== Polar metabolites in human SEM leukemia cells under copper chelation with or without pyruvate and uridine ==

SEM is a human B-cell acute lymphoblastic leukemia line. The cells were grown for two weeks with bathocuproinedisulfonic acid (BCS), an impermeant copper chelator that starves cells of copper. Copper is needed by cytochrome c oxidase (complex IV), so the treatment impairs the respiratory chain. Pyruvate and uridine were added with or without BCS because they support cells with respiratory defects: pyruvate helps regenerate NAD+, and uridine bypasses de novo pyrimidine synthesis, whose dihydroorotate dehydrogenase step depends on the respiratory chain.

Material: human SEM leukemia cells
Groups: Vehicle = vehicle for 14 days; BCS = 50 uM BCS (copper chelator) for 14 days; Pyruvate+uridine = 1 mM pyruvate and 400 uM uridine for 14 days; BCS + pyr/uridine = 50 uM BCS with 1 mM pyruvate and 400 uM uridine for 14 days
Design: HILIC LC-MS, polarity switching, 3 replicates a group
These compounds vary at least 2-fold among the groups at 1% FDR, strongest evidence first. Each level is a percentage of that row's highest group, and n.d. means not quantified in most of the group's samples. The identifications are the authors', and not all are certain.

Ureidosuccinic acid — Vehicle = 10, BCS = 100, Pyruvate+uridine = <1, BCS + pyr/uridine = 12
Glycerol 3-phosphate — Vehicle = 24, BCS = 100, Pyruvate+uridine = 5, BCS + pyr/uridine = 23
Dihydroorotic acid — Vehicle = 10, BCS = 100, Pyruvate+uridine = <1, BCS + pyr/uridine = 7
Sedoheptulose 7-phosphate — Vehicle = 31, BCS = 100, Pyruvate+uridine = 4, BCS + pyr/uridine = 16
Phosphoethanolamine — Vehicle = 6, BCS = 100, Pyruvate+uridine = 8, BCS + pyr/uridine = 25
Cytidine — Vehicle = 4, BCS = 4, Pyruvate+uridine = 100, BCS + pyr/uridine = 100
IMP — Vehicle = 25, BCS = 100, Pyruvate+uridine = 11, BCS + pyr/uridine = 16
UDP-GlcNAc — Vehicle = 64, BCS = 23, Pyruvate+uridine = 100, BCS + pyr/uridine = 68
3-Methyl-2-oxovaleric acid — Vehicle = 39, BCS = 21, Pyruvate+uridine = 86, BCS + pyr/uridine = 100
UMP — Vehicle = 19, BCS = 43, Pyruvate+uridine = 42, BCS + pyr/uridine = 100
2-Oxoglutaric acid — Vehicle = 36, BCS = 21, Pyruvate+uridine = 100, BCS + pyr/uridine = 98
GMP — Vehicle = 24, BCS = 100, Pyruvate+uridine = 24, BCS + pyr/uridine = 59
Fructose 6-phosphate or Glucose 1-phosphate — Vehicle = 50, BCS = 100, Pyruvate+uridine = 27, BCS + pyr/uridine = 30
DHAP — Vehicle = 34, BCS = 100, Pyruvate+uridine = 26, BCS + pyr/uridine = 69
Citric acid — Vehicle = 85, BCS = 28, Pyruvate+uridine = 100, BCS + pyr/uridine = 65
Glyceraldehyde 3-phosphate — Vehicle = 34, BCS = 100, Pyruvate+uridine = 26, BCS + pyr/uridine = 69
cis-Aconitic acid — Vehicle = 79, BCS = 26, Pyruvate+uridine = 100, BCS + pyr/uridine = 68
CDP-choline — Vehicle = 17, BCS = 96, Pyruvate+uridine = 48, BCS + pyr/uridine = 100
Phosphoenolpyruvic acid — Vehicle = 73, BCS = 27, Pyruvate+uridine = 99, BCS + pyr/uridine = 100
UTP — Vehicle = 54, BCS = 26, Pyruvate+uridine = 100, BCS + pyr/uridine = 63
CMP — Vehicle = 31, BCS = 48, Pyruvate+uridine = 46, BCS + pyr/uridine = 100
Succinic acid — Vehicle = 28, BCS = 77, Pyruvate+uridine = 37, BCS + pyr/uridine = 100
Cystathionine — Vehicle = 100, BCS = 36, Pyruvate+uridine = 91, BCS + pyr/uridine = 55
Aspartic acid — Vehicle = 100, BCS = 35, Pyruvate+uridine = 93, BCS + pyr/uridine = 61
AMP — Vehicle = 31, BCS = 100, Pyruvate+uridine = 30, BCS + pyr/uridine = 62
CTP — Vehicle = 66, BCS = 32, Pyruvate+uridine = 100, BCS + pyr/uridine = 64
GDP — Vehicle = 54, BCS = 100, Pyruvate+uridine = 38, BCS + pyr/uridine = 56
Argininosuccinic acid — Vehicle = 60, BCS = 40, Pyruvate+uridine = 78, BCS + pyr/uridine = 100
NADH — Vehicle = 61, BCS = 100, Pyruvate+uridine = 41, BCS + pyr/uridine = 74
UDP — Vehicle = 49, BCS = 46, Pyruvate+uridine = 72, BCS + pyr/uridine = 100
ADP — Vehicle = 70, BCS = 100, Pyruvate+uridine = 50, BCS + pyr/uridine = 65
3-Phosphoglyceric acid — Vehicle = 71, BCS = 48, Pyruvate+uridine = 80, BCS + pyr/uridine = 100

Dihydroorotic acid and ureidosuccinic acid (carbamoyl-aspartate) peak with BCS alone and fall when pyruvate and uridine are added. This fits a block at dihydroorotate dehydrogenase when the respiratory chain is impaired. Aspartate is lowest with BCS alone and partly restored by the supplement, glycerol 3-phosphate rises with BCS alone, and cytidine is high only in the groups given uridine.